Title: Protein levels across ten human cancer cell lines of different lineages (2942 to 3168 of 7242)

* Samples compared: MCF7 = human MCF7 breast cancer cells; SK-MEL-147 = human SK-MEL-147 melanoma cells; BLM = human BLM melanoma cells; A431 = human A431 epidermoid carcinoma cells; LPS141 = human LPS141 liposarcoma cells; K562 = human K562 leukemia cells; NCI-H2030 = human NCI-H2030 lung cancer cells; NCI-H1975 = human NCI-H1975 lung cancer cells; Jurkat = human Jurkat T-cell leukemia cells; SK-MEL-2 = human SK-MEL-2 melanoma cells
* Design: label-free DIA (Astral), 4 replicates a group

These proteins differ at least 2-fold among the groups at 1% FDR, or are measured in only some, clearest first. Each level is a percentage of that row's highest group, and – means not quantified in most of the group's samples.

gene,MCF7,SK-MEL-147,BLM,A431,LPS141,K562,NCI-H2030,NCI-H1975,Jurkat,SK-MEL-2
ZFAND1,43,60,34,40,100,37,46,23,47,55
SPAG9,79,33,49,67,82,57,69,76,18,100
TRUB2,35,48,51,44,33,64,42,57,34,100
TMEM87A,67,41,44,31,100,17,40,48,21,62
SLC5A6,100,48,32,35,39,39,76,29,27,41
RING1,67,100,40,33,64,65,69,62,41,62
TCEA2,68,20,23,14,15,7,100,17,17,31
SMDT1,58,27,44,62,30,18,27,100,21,30
MRS2,59,28,24,20,21,100,24,58,19,21
HSPA4,42,49,39,71,48,50,54,59,57,100
FN3K,41,14,–,20,–,100,–,17,–,51
GLCCI1,100,–,–,–,20,15,–,24,41,22
WAS,–,–,–,–,–,5,–,–,100,–
COG8,100,51,40,50,40,39,51,34,47,45
NUBP1,54,73,48,69,70,78,56,65,30,100
AASDHPPT,26,58,100,40,58,100,66,93,82,65
MMGT1,100,31,53,50,63,48,61,82,39,57
FBXO3,29,82,100,84,63,50,25,45,38,32
HADHA,85,59,78,70,57,95,100,45,54,68
AP1S2,13,62,52,26,61,28,22,38,48,100
BLTP3A,57,36,35,32,55,88,100,54,55,42
LRRFIP1,93,98,86,60,63,47,40,100,87,58
PKMYT1,57,–,30,40,12,100,42,34,35,29
TCAF2,16,31,25,19,38,47,42,100,–,11
GREB1,100,–,–,–,7,–,–,–,–,18
MMS19,81,85,48,71,42,42,99,74,67,100
CPQ,–,–,–,–,79,100,–,15,–,95
BCL11B,–,–,–,–,11,–,–,–,100,–
PTPA,100,42,50,38,36,29,66,78,56,40
OSBPL5,62,14,27,–,48,23,–,26,69,100
CDKN2AIP,41,89,68,54,89,96,41,100,99,93
CTU2,33,32,29,21,19,100,26,31,25,34
FKBP3,79,55,59,38,32,56,100,41,57,50
TTC17,43,61,59,54,83,22,26,55,43,100
CCDC91,28,54,100,26,83,80,39,45,95,57
CTDSPL2,31,59,34,50,100,57,40,31,68,26
CHMP4C,67,–,–,100,–,48,12,30,–,–
MRGBP,100,45,52,33,38,45,49,43,67,40
NRDE2,100,45,56,61,60,33,80,70,91,74
TTC27,35,61,58,87,64,100,52,52,38,42
STX4,100,39,43,82,34,77,67,49,51,83
UBE2H,37,69,67,75,53,35,100,97,41,73
WDR47,46,40,42,93,100,27,59,47,59,23
ACOT7,34,48,57,34,44,25,64,28,100,88
XPC,68,50,43,21,43,100,43,36,27,48
STXBP4,74,48,42,98,100,50,39,38,24,26
CARMIL2,40,4,48,–,27,–,29,–,100,43
VPS13A,76,35,56,50,63,39,46,67,100,50
PCYT1A,100,59,53,84,64,41,50,65,25,63
RBM3,31,59,41,42,40,56,67,100,48,47
LZTS1,–,17,–,–,91,–,–,–,21,100
RPF1,48,100,83,48,82,53,54,31,70,75
MAP2K2,38,39,35,57,61,49,43,100,42,51
NOC3L,40,100,69,85,70,64,72,43,75,98
NKAPD1,16,49,76,28,33,58,37,64,100,24
YAE1,23,43,49,59,40,27,30,61,15,100
G3BP2,42,60,91,61,68,77,43,74,65,100
EPM2AIP1,69,52,49,19,30,57,42,100,37,55
BABAM2,63,52,49,56,55,57,100,37,34,82
SORD,63,51,36,100,43,32,57,37,88,57
GALNT6,41,25,26,100,43,20,–,18,29,–
STAU1,100,71,84,65,53,41,79,75,32,59
MTG2,22,66,100,17,8,25,28,87,7,82
HNRNPR,50,44,73,68,79,100,45,62,81,68
PBX2,29,32,27,45,48,100,32,17,35,39
ADGRG1,21,22,–,8,–,–,–,–,–,100
DDX10,39,71,99,57,59,75,64,74,100,46
CHD3,96,43,89,36,100,40,46,94,63,41
ARHGEF40,–,60,19,28,96,20,100,61,–,75
ING1,50,46,30,39,100,30,17,36,53,39
PREP,77,53,61,65,46,54,100,50,89,92
GLOD4,84,45,67,37,52,67,67,86,100,43
EIF1AD,51,57,49,47,100,97,43,37,62,34
PRKCZ,100,–,–,39,29,–,26,–,–,16
TPD52L2,100,58,61,33,32,27,75,41,19,29
ALG2,64,41,61,28,68,28,34,100,37,50
EHD1,56,58,91,90,59,66,49,100,37,48
FLRT3,12,100,–,–,6,–,–,–,–,14
LARS2,37,43,58,46,52,100,55,84,53,71
ITFG2,35,49,83,16,100,39,36,28,58,32
VPS41,73,88,33,59,100,87,71,91,66,69
COA7,45,100,60,36,60,73,39,48,44,59
PATJ,94,10,–,100,–,–,46,39,–,–
OTUD5,29,73,75,29,26,73,26,59,29,100
EHBP1L1,48,59,99,100,79,98,95,42,37,42
ARL6IP1,79,50,60,59,76,56,44,87,26,100
UNC13B,100,22,41,16,23,30,29,29,42,58
JMJD6,37,60,47,46,67,87,75,51,62,100
PRKACA,100,36,29,36,54,70,73,65,56,29
UBR7,83,98,74,56,54,37,74,42,78,100
CDC73,40,100,56,56,63,57,56,52,67,54
SYTL4,57,–,–,17,28,26,38,100,–,33
AP1S3,51,25,78,73,28,–,100,65,23,28
DENND5B,–,23,32,–,27,–,100,34,–,16
CLPTM1L,76,100,36,88,60,80,98,100,90,51
TOMM40L,19,26,26,18,39,56,100,30,33,30
TTC39A,100,–,–,4,–,–,–,–,–,–
S100A11,92,47,34,65,28,19,62,100,–,29
DOHH,41,72,50,53,78,60,47,100,64,32
GPT2,40,94,100,95,42,25,33,57,57,39
OCC1,14,71,100,–,40,–,–,–,45,15
NAA50,69,77,82,100,64,86,41,72,86,80
MIEF1,21,41,38,26,33,100,35,53,51,80
HGH1,35,48,38,40,40,100,42,34,76,38
CFAP36,49,27,38,79,45,65,100,53,59,44
FAM210B,1,3,–,–,–,4,3,2,–,100
NFS1,28,50,45,82,41,56,100,82,58,66
GOLT1B,40,77,73,20,100,65,73,34,55,77
TUBGCP4,33,66,49,100,66,61,48,91,77,40
NUP88,59,83,78,49,64,100,68,70,40,60
CHCHD7,50,21,36,16,44,100,15,53,79,33
DNAJC7,42,62,53,100,66,90,62,53,77,52
PLEK2,11,–,–,52,28,–,–,100,–,–
NCBP1,71,74,90,41,74,74,54,78,85,100
SRPK2,100,42,43,46,32,50,46,65,85,86
ALDH2,–,23,–,–,15,100,–,41,–,–
MPG,100,53,34,80,48,58,96,33,50,50
OTULIN,71,69,49,76,79,74,63,66,100,28
CEP44,13,32,42,42,47,100,35,48,43,41
IVD,100,45,41,40,42,–,–,86,62,37
BCHE,–,25,–,–,10,–,–,–,13,100
POP1,72,71,52,73,100,61,37,51,44,48
N4BP1,35,93,57,63,45,63,61,100,98,67
MTCL3,–,4,–,–,2,–,100,–,–,–
RNF2,44,39,56,69,91,71,34,34,100,71
PEX14,75,37,91,71,67,100,68,41,61,47
ARPC5,75,73,57,64,78,32,100,58,67,68
PDK3,91,31,20,42,20,–,47,100,96,54
MAP7D3,22,28,45,41,49,20,40,100,–,41
GATA3,100,–,–,–,–,–,–,–,7,–
EXOSC6,48,100,70,53,32,96,51,54,51,53
TAPT1,47,50,33,27,31,86,17,37,100,54
PEAK1,30,41,57,40,100,31,34,40,27,68
VPS35L,68,81,59,74,71,53,99,34,58,100
ATP5MK,52,37,38,95,31,77,100,70,45,52
TRMT5,65,67,85,39,52,56,90,100,68,53
LUC7L,80,76,42,46,81,53,38,32,100,82
MKNK1,56,58,31,100,75,83,21,42,80,46
THUMPD3,61,47,55,42,60,100,44,81,70,47
TCEA1,40,47,27,51,82,100,70,33,44,49
NOB1,28,62,100,76,52,84,52,46,80,75
TUBGCP3,46,89,52,67,100,32,70,60,66,36
SATB1,–,–,–,–,3,–,–,–,100,–
SPOUT1,99,91,63,38,63,52,54,57,100,70
MAP7D1,25,62,100,62,73,44,64,59,31,34
MPC1,26,–,20,27,32,100,–,49,54,36
RECQL,37,81,89,52,92,40,93,60,66,100
GLO1,62,94,53,41,40,75,85,100,38,57
PLAA,62,100,38,60,56,38,58,42,62,76
MORF4L2,58,66,51,40,77,23,100,88,33,49
DHX38,52,100,78,59,66,56,98,84,39,86
POLR1A,39,88,99,73,59,46,64,55,74,100
DPP9,44,75,59,67,67,36,99,100,50,85
LCMT2,43,100,74,39,96,60,37,22,75,49
RCN2,69,49,32,71,100,32,48,39,45,60
ASF1A,28,33,17,22,37,49,46,19,100,19
SUZ12,30,52,52,62,32,100,49,65,99,41
TDRD7,40,24,16,19,19,19,–,–,20,100
MBP,–,–,21,100,–,–,–,26,13,26
IBA57,81,37,63,33,44,100,34,46,83,84
PBDC1,72,71,85,85,67,35,100,98,–,96
CSPG4,–,–,78,–,15,–,–,18,–,100
PCGF2,42,32,32,32,40,16,100,15,–,48
ZER1,100,35,36,44,38,24,27,93,39,31
RBM4B/RBM4,100,60,59,47,70,36,46,68,54,44
EEF1G,48,76,62,66,68,57,59,100,64,39
HIRIP3,36,58,37,27,45,39,60,21,100,54
LRP1,–,50,73,37,100,–,49,33,–,26
WWC2,17,71,47,31,100,44,21,73,28,35
REXO4,51,51,93,50,34,100,49,55,97,86
AARS1,52,57,45,58,41,100,67,56,54,45
RSF1,86,100,91,57,71,90,53,86,36,37
DDX47,33,100,76,64,63,36,79,44,79,61
TPST2,–,24,–,18,47,100,23,54,29,20
EIF4ENIF1,94,71,67,51,66,55,87,100,84,30
SFT2D2,59,27,65,89,36,68,33,42,28,100
CROT,96,29,28,100,35,26,43,43,70,–
SLC5A3,26,39,49,45,67,32,–,45,23,100
ELP4,53,51,87,69,62,100,47,68,69,27
ZZEF1,100,50,62,24,55,40,48,99,81,73
SEC14L1,100,30,46,34,97,21,34,19,21,32
KPNA5,29,32,55,–,49,14,100,20,35,68
STRIP1,79,56,74,100,95,43,57,24,67,74
POLD3,45,87,91,73,48,60,57,65,100,33
PTPRE,36,20,–,42,19,–,–,78,100,48
TMEM51,47,11,12,100,30,–,21,41,–,46
PBXIP1,100,67,90,49,39,36,92,85,78,54
ARFGEF2,78,55,88,54,69,32,100,56,43,98
SPINDOC,52,100,35,35,85,24,38,43,81,35
OSBPL10,64,50,33,40,100,–,–,23,–,64
COL5A1,–,16,5,–,100,–,–,49,–,–
TMEM128,100,30,21,47,47,–,12,28,32,18
BUB1,31,55,98,78,59,55,100,49,92,66
LARS1,36,74,70,54,74,100,66,44,77,92
PLK1,37,56,100,62,67,92,80,76,70,68
MOSPD1,24,–,16,–,36,–,–,100,20,59
CRNKL1,68,100,58,50,53,34,42,67,86,53
MSRB2,100,17,–,26,26,34,9,20,17,51
EIF3L,55,85,84,89,83,40,88,100,85,81
DPYSL5,19,13,–,–,35,–,100,–,–,–
SDAD1,47,84,100,51,75,51,47,42,74,80
NCKAP1,80,76,100,77,79,41,74,74,–,91
SNAP23,30,59,34,50,96,100,57,48,37,71
BORCS5,100,58,57,56,32,47,99,50,76,41
SLC20A1,22,93,71,58,77,29,27,31,–,100
FOXP4,94,52,42,36,75,43,26,100,44,33
AIF1L,100,–,–,–,–,–,–,–,26,10
RO60,45,83,38,41,35,100,41,44,39,72
STXBP6,–,70,24,–,57,14,–,–,11,100
FBXO7,38,37,46,43,49,37,31,100,56,50
AKAP9,97,43,37,51,36,53,49,53,60,100
RASSF5,–,11,–,–,20,32,–,–,100,–
CHMP4B,59,57,65,100,39,47,55,54,56,46
ADCY3,32,58,79,100,60,16,87,53,19,60
JADE1,28,78,42,18,69,47,17,35,100,62
SUCLA2,90,58,50,59,46,50,54,40,100,42
OTUD6B,59,52,43,56,67,100,58,31,75,53
AFF4,51,42,64,34,59,41,78,69,55,100
WDR11,84,59,64,86,84,30,77,52,44,100
CBX4,69,46,48,36,65,88,100,31,97,49
NENF,61,34,54,72,50,53,91,100,81,52
RNPEP,74,100,35,71,56,65,93,55,34,62
MTPAP,54,65,66,69,31,56,100,46,78,51
CACNA1E,77,89,68,14,72,14,85,20,85,100
NFATC2,72,–,–,–,14,100,–,–,98,–
PLLP,14,–,–,9,–,–,100,–,–,–
CWF19L2,29,55,100,44,62,57,49,81,82,39